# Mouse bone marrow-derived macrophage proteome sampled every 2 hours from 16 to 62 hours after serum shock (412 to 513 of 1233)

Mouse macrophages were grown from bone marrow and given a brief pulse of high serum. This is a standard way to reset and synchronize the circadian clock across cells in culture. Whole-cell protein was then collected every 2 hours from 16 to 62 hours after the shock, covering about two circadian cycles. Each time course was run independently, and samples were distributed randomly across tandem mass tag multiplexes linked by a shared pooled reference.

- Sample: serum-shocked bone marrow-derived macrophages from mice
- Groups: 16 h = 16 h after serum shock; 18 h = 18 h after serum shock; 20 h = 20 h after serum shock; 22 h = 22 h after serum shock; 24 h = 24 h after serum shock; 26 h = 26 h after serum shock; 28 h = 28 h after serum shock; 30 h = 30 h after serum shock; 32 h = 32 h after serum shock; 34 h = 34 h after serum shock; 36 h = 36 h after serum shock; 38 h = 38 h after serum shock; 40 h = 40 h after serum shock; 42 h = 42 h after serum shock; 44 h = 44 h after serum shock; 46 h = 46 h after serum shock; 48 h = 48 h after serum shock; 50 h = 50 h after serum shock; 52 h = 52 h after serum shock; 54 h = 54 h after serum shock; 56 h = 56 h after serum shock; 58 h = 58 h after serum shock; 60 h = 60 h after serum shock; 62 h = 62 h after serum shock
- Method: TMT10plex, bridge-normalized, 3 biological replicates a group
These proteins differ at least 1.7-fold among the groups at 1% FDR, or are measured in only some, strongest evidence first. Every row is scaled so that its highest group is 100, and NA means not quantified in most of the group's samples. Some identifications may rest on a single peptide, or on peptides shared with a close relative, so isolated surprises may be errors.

| gene | name | 16 h | 18 h | 20 h | 22 h | 24 h | 26 h | 28 h | 30 h | 32 h | 34 h | 36 h | 38 h | 40 h | 42 h | 44 h | 46 h | 48 h | 50 h | 52 h | 54 h | 56 h | 58 h | 60 h | 62 h |
| --- | --- | --- | --- | --- | --- | --- | --- | --- | --- | --- | --- | --- | --- | --- | --- | --- | --- | --- | --- | --- | --- | --- | --- | --- | --- |
| P4ha2 | Prolyl 4-hydroxylase subunit alpha-2 | 61 | 79 | 100 | 89 | 95 | 71 | 61 | 55 | 44 | 50 | 47 | 44 | 30 | 26 | 59 | 43 | 34 | 45 | 51 | 26 | 39 | 49 | 94 | 51 |
| Lilrb4b | Leukocyte immunoglobulin-like receptor subfamily B member 4B | 99 | 100 | 88 | 79 | 63 | 65 | 73 | 65 | 67 | 72 | 45 | 48 | 44 | 39 | 41 | 31 | 51 | 48 | 32 | 35 | 42 | 50 | 41 | 40 |
| Ska2 | SKA complex subunit 2 | 34 | 56 | 80 | 62 | 68 | 85 | 75 | 80 | 100 | 66 | 64 | 67 | 56 | 42 | 32 | 57 | NA | 26 | 27 | 33 | 26 | 31 | 39 | 24 |
| Rgs1 | Regulator of G-protein signaling 1 | 100 | NA | NA | NA | NA | 61 | 48 | 34 | 31 | 48 | 28 | 26 | 34 | 20 | NA | NA | 25 | 30 | NA | 17 | 32 | 33 | NA | NA |
| Ulk1 | Serine/threonine-protein kinase ULK1 | 49 | 47 | 51 | 53 | 58 | 62 | 73 | 75 | 78 | 86 | 89 | 76 | 82 | 89 | 90 | 100 | 85 | 79 | 79 | 94 | 86 | 87 | 87 | 79 |
| H2-Aa | H-2 class II histocompatibility antigen, A-K alpha chain | 53 | NA | NA | 25 | 24 | 42 | 36 | 43 | 34 | NA | 53 | 37 | 41 | 51 | 68 | 52 | 65 | 68 | 65 | 60 | 97 | 81 | 80 | 100 |
| Tpcn1 | Two pore calcium channel protein 1 | 44 | 42 | 47 | 46 | 48 | 51 | 65 | 56 | 59 | 60 | 55 | 58 | 65 | 81 | 77 | 67 | 74 | 74 | 89 | 88 | 99 | 100 | 82 | 99 |
| Gas2l3 | GAS2-like protein 3 | 85 | 96 | 99 | 96 | 100 | 91 | 82 | 92 | 79 | 97 | 58 | 63 | 61 | 50 | 39 | 53 | 49 | 51 | 46 | 47 | 50 | 52 | 37 | 43 |
| Khnyn | Protein KHNYN | 53 | 50 | 53 | 50 | 63 | 58 | 76 | 74 | 70 | 79 | 82 | 82 | 85 | 91 | 88 | 91 | 98 | 100 | 80 | 88 | 89 | 86 | 90 | 87 |
| Ubap2 | Ubiquitin-associated protein 2 | 81 | 79 | 87 | 100 | 79 | 78 | 67 | 64 | 71 | 61 | 67 | 69 | 59 | 49 | 58 | 63 | 47 | 52 | 48 | 51 | 41 | 42 | 48 | 45 |
| Fcho2 | F-BAR domain only protein 2 | 53 | 51 | 44 | 56 | 54 | 53 | 54 | 54 | 50 | 55 | 72 | 64 | 80 | 83 | 83 | 91 | 73 | 74 | 83 | 90 | 84 | 78 | 100 | 97 |
| Ifit2 | Ifit2 protein | 100 | 70 | 60 | 71 | 69 | 60 | 61 | 70 | 61 | 50 | 56 | 55 | 39 | 36 | 44 | 46 | 42 | 53 | 36 | 39 | 39 | 39 | 33 | 41 |
| Pnpla2 | Patatin-like phospholipase domain-containing protein 2 | 37 | 36 | 45 | 51 | 57 | 66 | 71 | 85 | 83 | 88 | 95 | 74 | 85 | 100 | 90 | 88 | 88 | 95 | 90 | 83 | 88 | 77 | 60 | 79 |
| Helz2 | 3'-5' exoribonuclease HELZ2 | 100 | 82 | 82 | 81 | 81 | 75 | 72 | 85 | 73 | 70 | 69 | 64 | 63 | 55 | 58 | 56 | 59 | 58 | 50 | 50 | 50 | 52 | 44 | 49 |
| B4galt5 | Beta-1,4-galactosyltransferase 5 | 94 | 100 | 98 | 89 | 67 | 55 | 47 | 44 | 45 | 46 | 36 | 48 | 45 | 40 | 42 | 34 | 40 | 38 | 56 | 42 | 48 | 51 | 39 | 46 |
| Slc36a1 | Proton-coupled amino acid transporter 1 | 25 | 27 | 33 | 24 | 28 | 23 | 39 | 30 | 39 | 40 | 38 | 32 | 33 | 43 | 56 | 39 | 54 | 54 | 61 | 78 | 73 | 100 | 44 | 55 |
| Stap1 | Signal-transducing adaptor protein 1 | 98 | 100 | 88 | 90 | 77 | 83 | 73 | 78 | 62 | 70 | 69 | 72 | 60 | 57 | 58 | 54 | 51 | 54 | 43 | 43 | 41 | 36 | 50 | 42 |
| Fuca1 | Tissue alpha-L-fucosidase | 100 | 95 | 85 | 60 | 82 | 52 | 94 | 90 | 64 | 66 | 60 | 64 | 49 | 37 | 52 | 43 | 38 | 45 | 28 | 36 | 32 | 27 | 32 | 23 |
| Pex16 | Peroxisomal membrane protein PEX16 | 100 | 97 | 98 | 92 | 69 | 57 | 63 | 68 | 59 | 83 | 42 | 54 | 36 | 45 | 40 | 39 | 43 | 45 | 46 | 50 | 43 | 44 | 33 | 40 |
| Ttyh3 | Protein tweety homolog 3 | 33 | 34 | 35 | 37 | 44 | 37 | 42 | 45 | 50 | 44 | NA | 41 | 52 | 61 | 58 | 52 | 64 | 61 | 85 | 86 | 86 | 100 | 73 | 84 |
| Klhdc4 | Kelch domain-containing protein 4 | 98 | 100 | 100 | 86 | 99 | 85 | 77 | 78 | 85 | 64 | 66 | 66 | 60 | 65 | 56 | 62 | 51 | 49 | 60 | 59 | 59 | 59 | 59 | 56 |
| Ube2j1 | Ubiquitin-conjugating enzyme E2 J1 | 100 | 97 | 84 | 72 | 79 | 63 | 65 | 56 | 59 | 52 | 63 | 52 | 54 | 46 | 53 | 45 | 58 | 53 | 51 | 46 | 52 | 52 | 49 | 54 |
| Pes1 | Pescadillo homolog | 100 | 89 | 90 | 90 | 78 | 79 | 73 | 70 | 70 | 62 | 60 | 63 | 61 | 50 | 57 | 43 | 58 | 55 | 53 | 49 | 49 | 56 | 49 | 60 |
| Cd180 | CD180 antigen | 57 | 48 | 50 | 48 | 49 | 52 | 51 | 49 | 52 | 53 | 56 | 52 | 53 | 69 | 56 | 53 | 73 | 64 | 72 | 77 | 81 | 65 | 83 | 100 |
| Echs1 | Enoyl-CoA hydratase, mitochondrial | 50 | 54 | 51 | 58 | 58 | 57 | 63 | 62 | 61 | 61 | 69 | 70 | 71 | 74 | 84 | 74 | 83 | 81 | 74 | 81 | 80 | 79 | 100 | 91 |
| Cd300ld3 | CMRF35-like molecule 3 | 90 | 93 | 88 | 100 | 71 | 75 | 65 | 62 | 57 | 60 | 48 | 60 | 48 | 48 | 49 | 52 | 62 | 48 | 48 | 48 | 54 | 40 | 59 | 58 |
| Eif1ad | Probable RNA-binding protein EIF1AD | 98 | 100 | 96 | 96 | 89 | 81 | 70 | 64 | 55 | 77 | 60 | 55 | 50 | 53 | 56 | 51 | 47 | 51 | 55 | 44 | 53 | 47 | 54 | 53 |
| Fanca | Fanconi anemia group A protein homolog | 61 | 61 | 76 | 100 | 65 | 68 | 62 | NA | 72 | 47 | 56 | 47 | 50 | NA | 39 | NA | 43 | 29 | 35 | NA | 33 | 32 | NA | 25 |
| Tmcc1 | Transmembrane and coiled-coil domains protein 1 | 55 | 59 | 55 | 61 | 60 | 62 | 67 | 62 | 69 | 67 | 70 | 69 | 67 | 77 | 77 | 77 | 82 | 80 | 87 | 84 | 88 | 83 | 100 | 85 |
| Smpdl3a | Cyclic GMP-AMP phosphodiesterase SMPDL3A | 46 | 44 | 51 | 56 | 52 | 56 | 54 | 62 | 56 | 56 | 59 | 61 | 63 | 64 | 67 | 64 | 72 | 72 | 72 | 79 | 74 | 74 | 90 | 100 |
| Gdpd1 | Lysophospholipase D GDPD1 | 50 | 49 | 54 | 53 | 54 | 45 | 58 | 55 | 53 | 66 | 60 | 64 | 64 | 69 | 63 | 57 | 79 | 71 | 81 | 79 | 85 | 86 | 80 | 100 |
| Foxm1 | Forkhead box protein M1 | NA | NA | NA | NA | 100 | NA | 84 | NA | 79 | NA | 65 | 40 | NA | NA | 14 | NA | NA | 13 | NA | NA | NA | NA | NA | NA |
| Acot1 | Acyl-coenzyme A thioesterase 1 | 63 | 58 | 58 | 57 | 64 | 63 | 73 | 73 | 76 | 75 | 73 | 68 | 81 | 91 | 83 | 88 | 87 | 85 | 87 | 93 | 100 | 99 | 91 | 100 |
| Ttf2 | Transcription termination factor 2 | 95 | 92 | 100 | 100 | 86 | 81 | 82 | 80 | 83 | 68 | 78 | 78 | 75 | 64 | 61 | 67 | 62 | 59 | 59 | 59 | 54 | 54 | 49 | 54 |
| Slc17a5 | Sialin | 48 | 55 | 55 | 57 | 56 | 57 | 62 | 61 | 63 | 68 | 94 | 69 | 90 | 82 | 83 | 88 | 91 | 84 | 91 | 97 | 100 | 96 | 87 | 100 |
| Dgcr8 | Microprocessor complex subunit DGCR8 | 76 | 100 | 85 | 79 | 64 | 60 | 60 | 65 | 61 | 55 | 50 | 52 | 50 | 49 | 44 | 53 | 50 | 45 | 52 | 49 | 46 | 44 | 43 | 41 |
| Kif20b | Kinesin-like protein KIF20B | 66 | 84 | 87 | 74 | 87 | 95 | 91 | 84 | 100 | 88 | 80 | 81 | 57 | 68 | 47 | 52 | 50 | 40 | 31 | 69 | 39 | 45 | 39 | 37 |
| Ucp2 | Dicarboxylate carrier UCP2 | 54 | 53 | 51 | 50 | 51 | 52 | 51 | 53 | 44 | 54 | 37 | 48 | 51 | 59 | 63 | 59 | 71 | 88 | 71 | 82 | 100 | 72 | 89 | 80 |
| Msmo1 | Methylsterol monooxygenase 1 | 100 | 75 | 72 | 57 | 63 | 71 | 82 | 81 | 74 | 76 | 65 | 43 | 38 | 46 | 53 | 32 | 45 | 44 | 37 | 31 | 46 | 56 | 23 | 22 |
| Zwint | Outer kinetochore KNL1 complex subunit ZWINT | 84 | 97 | 84 | 86 | 100 | 83 | 83 | 85 | 78 | 72 | 72 | 82 | 64 | 65 | 62 | 66 | 55 | 53 | 59 | 56 | 52 | 54 | 62 | 55 |
| Itm2b | Integral membrane protein 2B | 39 | 35 | 44 | 52 | 44 | 40 | 54 | 53 | 50 | 59 | 74 | 74 | 80 | 89 | 95 | 100 | 67 | 65 | 74 | 76 | 70 | 66 | 69 | 73 |
| Ifi205a | Interferon-activable protein 205-A | 100 | 68 | 44 | 72 | 56 | 44 | 39 | 43 | NA | 47 | 38 | NA | NA | 19 | 32 | 26 | NA | NA | 19 | 21 | 21 | 22 | 18 | NA |
| Rsl1d1 | Ribosomal L1 domain-containing protein 1 | 98 | 100 | 92 | 97 | 79 | 83 | 75 | 78 | 75 | 69 | 72 | 72 | 67 | 59 | 63 | 65 | 63 | 59 | 58 | 61 | 54 | 57 | 58 | 56 |
| Cav2 | Caveolin-2 | 100 | 87 | 98 | 53 | 72 | 50 | 73 | 75 | 68 | 72 | 44 | 32 | 31 | NA | 40 | 32 | 51 | 41 | 28 | NA | 53 | 63 | 19 | 20 |
| Icam1 | Intercellular adhesion molecule 1 | 100 | 93 | 86 | 81 | 85 | 76 | 74 | 77 | 70 | 67 | 70 | 76 | 56 | 58 | 64 | 64 | 61 | 60 | 49 | 59 | 55 | 49 | 57 | 40 |
| Fsd1l | FSD1-like protein | 87 | 93 | 100 | 97 | 88 | 92 | 75 | NA | 86 | 82 | 59 | 70 | 58 | NA | 42 | NA | 39 | 39 | 54 | NA | 42 | 45 | NA | 45 |
| Gcnt1 | Beta-1,3-galactosyl-O-glycosyl-glycoprotein beta-1,6-N-acetylglucosaminyltransferase | 100 | 95 | 95 | 88 | 70 | 66 | 65 | 66 | 67 | 65 | 43 | 52 | 46 | 45 | 43 | 31 | 35 | 41 | 45 | 43 | 46 | 56 | 36 | 46 |
| Ifrd1 | Interferon-related developmental regulator 1 | 100 | 71 | 90 | 99 | 52 | 69 | NA | NA | NA | 61 | NA | NA | 31 | NA | 32 | 29 | 26 | NA | 27 | NA | 55 | NA | 26 | 27 |
| Tmem41b | Transmembrane protein 41B | NA | NA | NA | NA | NA | NA | NA | 38 | NA | NA | NA | 56 | NA | 56 | NA | 13 | NA | 47 | NA | 58 | NA | 100 | 47 | 47 |
| Abcf2 | ATP-binding cassette sub-family F member 2 | 83 | 90 | 79 | 100 | 82 | 87 | 69 | 66 | 65 | 47 | 68 | 58 | 71 | 67 | 64 | 68 | 53 | 52 | 54 | 61 | 47 | 45 | 61 | 54 |
| Pmf1 | Polyamine-modulated factor 1 | 58 | 100 | 85 | 93 | 98 | 75 | 71 | 74 | 78 | 64 | 62 | 55 | 40 | 52 | 40 | 47 | 38 | 47 | 45 | 60 | 47 | 51 | 35 | 28 |
| H2bc14 | Histone H2B type 1-M | 10 | 14 | 7 | 28 | 31 | 26 | 8 | NA | 14 | 6 | 100 | 24 | 25 | NA | 64 | NA | 23 | 63 | 8 | NA | 3 | 6 | NA | 54 |
| Il2rg | Cytokine receptor common subunit gamma | 100 | 94 | 90 | 66 | 59 | 77 | 71 | 62 | 69 | 58 | 60 | 55 | 59 | 33 | 61 | 33 | 52 | 53 | 48 | 47 | 55 | 50 | 34 | 38 |
| Ada | Adenosine deaminase | 55 | 63 | 64 | 54 | 60 | 58 | 62 | 58 | 66 | 62 | 61 | 63 | 60 | 70 | 61 | 76 | 77 | 79 | 80 | 87 | 91 | 86 | 100 | 88 |
| Procr | Endothelial protein C receptor | 100 | NA | NA | NA | NA | 76 | 76 | 73 | 74 | 69 | 64 | 57 | NA | 48 | 61 | 40 | NA | 42 | NA | 36 | 41 | 36 | 35 | 25 |
| Sod2 | Superoxide dismutase [Mn], mitochondrial | 50 | 53 | 49 | 55 | 50 | 57 | 51 | 49 | 50 | 51 | 55 | 50 | 52 | 54 | 68 | 62 | 71 | 61 | 68 | 71 | 80 | 70 | 90 | 100 |
| Rbbp7 | Histone-binding protein RBBP7 | 79 | 100 | 92 | 86 | 84 | 76 | 71 | 70 | 74 | 74 | 66 | 70 | 67 | 57 | 58 | 61 | 57 | 54 | 52 | 56 | 54 | 50 | 65 | 56 |
| Macrod1 | ADP-ribose glycohydrolase MACROD1 | 38 | 45 | 48 | 49 | 48 | 48 | 64 | 59 | 56 | 75 | 72 | 63 | 72 | 71 | 83 | 87 | 76 | 87 | 84 | 96 | 95 | 78 | 80 | 100 |
| Tipin | TIMELESS-interacting protein | NA | 100 | 42 | NA | 34 | 58 | 39 | NA | NA | 14 | 41 | NA | NA | NA | 29 | NA | NA | NA | NA | NA | 13 | NA | NA | NA |
| Vat1 | Synaptic vesicle membrane protein VAT-1 homolog | 55 | 51 | 45 | 61 | 57 | 61 | 60 | 61 | 65 | 57 | 76 | 68 | 71 | 66 | 81 | 91 | 88 | 85 | 66 | 77 | 67 | 65 | 100 | 98 |
| Lpl | Lipoprotein lipase | 100 | 75 | 80 | 58 | 79 | 64 | 44 | 39 | 40 | 39 | 38 | 39 | 34 | 36 | 36 | 28 | 41 | 43 | 35 | 30 | 28 | 34 | 43 | 39 |
| Glmp | Glycosylated lysosomal membrane protein | 35 | 51 | 37 | 44 | 49 | 49 | 43 | 45 | 47 | 35 | 57 | 51 | 63 | 61 | 58 | 74 | 57 | 62 | 61 | 65 | 61 | 45 | 84 | 100 |
| Tmem256 | Transmembrane protein 256 | 35 | 40 | 32 | 31 | 38 | 41 | 38 | 33 | 37 | 46 | 31 | 35 | 41 | 73 | 45 | 41 | NA | 53 | 68 | 59 | 82 | 57 | 65 | 100 |
| Uap1 | UDP-N-acetylhexosamine pyrophosphorylase | 90 | 100 | 96 | 86 | 90 | 82 | 72 | 69 | 70 | 72 | 58 | 60 | 59 | 60 | 54 | 60 | 61 | 57 | 55 | 56 | 60 | 62 | 56 | 56 |
| Ppp2r1b | Serine/threonine-protein phosphatase 2A 65 kDa regulatory subunit A beta isoform | 100 | 95 | 99 | 86 | 89 | 87 | 75 | 75 | 78 | 67 | 67 | 70 | 62 | 62 | 55 | 69 | 53 | 56 | 67 | 66 | 66 | 62 | 61 | 54 |
| Degs1 | Sphingolipid delta(4)-desaturase DES1 | 87 | 100 | 85 | 86 | 81 | 89 | 73 | 78 | 76 | 79 | 63 | 58 | 58 | 76 | 51 | 63 | 62 | 54 | 59 | 53 | 59 | 62 | 42 | 41 |
| A630001G21Rik | RIKEN cDNA A630001G21 gene | 100 | 90 | 83 | 90 | 64 | 73 | 69 | 69 | 62 | 61 | 50 | 57 | 52 | 57 | 54 | 57 | 57 | 46 | 67 | 62 | 47 | 57 | 57 | 59 |
| Plekhn1 | E9QP36_MOUSE Probable pleckstrin homology domain-containing family N member 1 | 100 | 95 | 67 | 87 | 89 | 80 | 81 | 82 | 84 | 71 | 71 | 74 | NA | 46 | 58 | 53 | NA | 73 | 32 | 35 | 30 | 38 | 44 | 55 |
| Adam15 | Disintegrin and metalloproteinase domain-containing protein 15 | 93 | 100 | 80 | 88 | 71 | 92 | 70 | 70 | 66 | 52 | 58 | 58 | 49 | 50 | 54 | 46 | 46 | 50 | 48 | 47 | 43 | 43 | 45 | 47 |
| Oas3 | 2'-5'-oligoadenylate synthase 3 | 100 | 72 | 83 | 85 | 88 | 72 | 73 | 78 | 79 | 73 | 84 | 75 | 64 | 55 | 67 | 60 | 60 | 77 | 51 | 55 | 52 | 55 | 44 | 50 |
| Kctd12b | Potassium channel tetramerisation domain containing 12b | 55 | 46 | 44 | 53 | 50 | 50 | 57 | 51 | 57 | 51 | 60 | 64 | 66 | 68 | 80 | 63 | 76 | 77 | 77 | 84 | 88 | 74 | 62 | 100 |
| Zranb3 | DNA annealing helicase and endonuclease ZRANB3 | 100 | NA | NA | NA | NA | NA | NA | 55 | NA | 56 | NA | NA | NA | 33 | NA | 14 | NA | NA | NA | 16 | 17 | 20 | 11 | NA |
| Tomm40 | Mitochondrial import receptor subunit TOM40 homolog | 60 | 51 | 58 | 58 | 57 | 60 | 63 | 61 | 62 | 66 | 70 | 62 | 69 | 68 | 72 | 68 | 75 | 77 | 83 | 79 | 84 | 77 | 91 | 100 |
| Gbp7 | Guanylate-binding protein 7 | 72 | 52 | 56 | 57 | 55 | 54 | 62 | 67 | 57 | 66 | 66 | 70 | 74 | 77 | 85 | 79 | 86 | 83 | 96 | 100 | 95 | 87 | 93 | 92 |
| Atp13a2 | Polyamine-transporting ATPase 13A2 | 46 | 41 | 47 | 41 | 43 | 50 | 54 | 52 | 56 | 63 | 66 | 58 | 71 | 70 | 78 | 63 | 77 | 85 | 88 | 96 | 100 | 87 | 59 | 73 |
| Itgax | Integrin alpha-X | 65 | 95 | 73 | 100 | 60 | 71 | 51 | NA | 41 | 54 | 29 | 26 | 23 | NA | 27 | NA | 30 | 29 | 25 | NA | 24 | 24 | NA | 16 |
| Card11 | Caspase recruitment domain-containing protein 11 | 100 | 80 | 65 | 62 | 70 | 59 | 59 | 67 | NA | 56 | 59 | NA | 58 | 43 | 47 | 45 | 49 | NA | 33 | 37 | 36 | 42 | 35 | NA |
| Tulp4 | Tubby-related protein 4 | 99 | 100 | 79 | 73 | NA | 69 | 40 | 60 | NA | 52 | NA | 48 | NA | NA | 50 | 42 | 41 | 30 | NA | NA | 48 | 63 | NA | 47 |
| Ogfod1 | Prolyl 3-hydroxylase OGFOD1 | 97 | 83 | 92 | 100 | 87 | 78 | 82 | 73 | 85 | 76 | 86 | 69 | 73 | 58 | 74 | 40 | 71 | 68 | 64 | 66 | 65 | 62 | 58 | 61 |
| Dcaf1 | DDB1- and CUL4-associated factor 1 | 50 | 48 | 51 | 52 | 55 | 52 | 61 | 52 | 63 | 69 | 72 | 57 | NA | 79 | 86 | 70 | NA | 77 | 93 | 96 | 97 | 100 | 85 | 93 |
| Slc25a17 | Peroxisomal membrane protein PMP34 | 79 | 100 | 89 | 70 | 73 | 74 | 74 | 77 | 88 | 83 | 55 | 55 | 51 | 52 | 42 | 32 | 49 | 45 | 40 | 42 | 41 | 53 | 35 | 50 |
| Abhd4 | (Lyso)-N-acylphosphatidylethanolamine lipase | 45 | 42 | 46 | 41 | 51 | 50 | 61 | 64 | 64 | 73 | 74 | 57 | 74 | 79 | 83 | 83 | 81 | 91 | 91 | 85 | 100 | 71 | 86 | 68 |
| Stard9 | StAR-related lipid transfer protein 9 | 54 | 57 | 59 | 52 | 74 | 60 | 84 | 84 | 88 | 83 | 91 | 85 | 98 | 93 | 91 | 96 | 96 | 94 | 97 | 100 | 93 | 97 | 95 | 91 |
| Mblac2 | Acyl-coenzyme A thioesterase MBLAC2 | 56 | 50 | 57 | 53 | 59 | 62 | 68 | 66 | 71 | 79 | 69 | 66 | 73 | 76 | 69 | 64 | 86 | 84 | 83 | 86 | 93 | 100 | 84 | 94 |
| Tmod1 | Tropomodulin-1 | 50 | 54 | 45 | 58 | 66 | 69 | 78 | 75 | 77 | 83 | 80 | 94 | 98 | 91 | 65 | 100 | 77 | 93 | 88 | 89 | 91 | 100 | 94 | 94 |
| Sdc4 | Syndecan-4 | 100 | 82 | 75 | 79 | 51 | 49 | 44 | 49 | 48 | 40 | 35 | 66 | 49 | 59 | 36 | 52 | 52 | 45 | 56 | 53 | 47 | 20 | 59 | 66 |
| Kiaa0513 | Uncharacterized protein KIAA0513 | 100 | 91 | 78 | 77 | 65 | 63 | 51 | 54 | 39 | 53 | 48 | 51 | 46 | 45 | 51 | 51 | 49 | 48 | 54 | 56 | 55 | 52 | 60 | 61 |
| Acsf2 | Medium-chain acyl-CoA ligase ACSF2, mitochondrial | 57 | 57 | 66 | 62 | 65 | 66 | 63 | 72 | 66 | 72 | 73 | 83 | 74 | 85 | 84 | 95 | 91 | 94 | 96 | 100 | 100 | 91 | 96 | 94 |
| Crebrf | CREB3 regulatory factor | 41 | 45 | 30 | 40 | NA | 62 | NA | 74 | 64 | 62 | NA | 85 | 91 | 86 | NA | 93 | 96 | 100 | 82 | 73 | 78 | 72 | 76 | 94 |
| Ctso | Cathepsin O | 57 | 42 | 52 | 65 | 71 | 70 | 79 | 80 | 64 | 67 | 81 | 72 | 73 | 94 | 86 | 84 | 86 | 75 | 92 | 97 | 98 | 86 | 100 | 81 |
| Slc38a9 | Neutral amino acid transporter 9 | 47 | 41 | 50 | 52 | 52 | 46 | 59 | 60 | 62 | 70 | 63 | 54 | 65 | 69 | 68 | 72 | 75 | 76 | 76 | 75 | 100 | 92 | 75 | 73 |
| Tnfrsf11a | Tumor necrosis factor receptor superfamily member 11A | 83 | 49 | 67 | 100 | 50 | 65 | 30 | 40 | 34 | 29 | NA | 26 | 36 | 29 | 25 | 40 | 19 | 25 | 41 | 38 | 32 | 28 | 40 | 27 |
| Riok1 | Serine/threonine-protein kinase RIO1 | 82 | 93 | 96 | 93 | 100 | 81 | 82 | 90 | 86 | 91 | 66 | 79 | 70 | 58 | 70 | 49 | 66 | 62 | 53 | 53 | 50 | 65 | 53 | 58 |
| Selenbp1 | Methanethiol oxidase | 48 | 44 | 50 | 50 | 57 | 62 | 64 | 66 | 64 | 64 | 71 | 68 | 85 | 77 | 79 | 90 | 82 | 81 | 76 | 88 | 92 | 88 | 98 | 100 |
| Acbd5 | Acyl-CoA-binding domain-containing protein 5 | 100 | 94 | 89 | 94 | 87 | 95 | 81 | 80 | 78 | 76 | 70 | 79 | 65 | 61 | 58 | 58 | 62 | 62 | 56 | 54 | 58 | 57 | 71 | 61 |
| Dapk3 | Death-associated protein kinase 3 | 99 | 86 | 100 | 95 | 78 | 77 | 69 | 70 | 69 | 66 | 58 | 54 | 59 | 53 | 56 | 55 | 41 | 45 | 59 | 54 | 52 | 54 | 56 | 55 |
| Cd81 | CD81 antigen | 68 | 100 | 71 | 83 | 73 | 69 | 62 | 56 | 63 | 47 | 42 | 58 | 43 | 44 | 42 | 48 | 33 | 43 | 43 | 50 | 51 | 49 | 46 | 47 |
| Dbp | D site-binding protein | NA | 22 | 35 | NA | 69 | 100 | 80 | NA | 62 | 45 | 41 | 42 | NA | NA | 38 | NA | NA | 73 | NA | NA | 53 | 43 | NA | NA |
| Smpdl3b | Acid sphingomyelinase-like phosphodiesterase 3b | 63 | 60 | 56 | 63 | 58 | 60 | 58 | 59 | 53 | 55 | 67 | 58 | 70 | 61 | 74 | 60 | 75 | 80 | 84 | 83 | 94 | 82 | 95 | 100 |
| Gstm1 | Glutathione S-transferase Mu 1 | 52 | 46 | 47 | 53 | 56 | 61 | 56 | 55 | 53 | 61 | 58 | 66 | 67 | 83 | 71 | 80 | 75 | 81 | 74 | 77 | 83 | 76 | 94 | 100 |
| Aldh6a1 | Methylmalonate-semialdehyde/malonate-semialdehyde dehydrogenase [acylating], mitochondrial | 46 | 49 | 50 | 53 | 54 | 60 | 65 | 62 | 58 | 64 | 75 | 70 | 74 | 82 | 82 | 92 | 75 | 90 | 83 | 83 | 84 | 76 | 100 | 78 |
| Pira2 | Paired-Ig-like receptor A2 | 64 | 68 | 64 | 84 | 83 | 100 | 80 | 82 | 93 | 90 | 57 | 88 | 65 | 58 | 40 | 58 | 37 | 40 | 41 | 42 | 43 | 58 | 35 | 41 |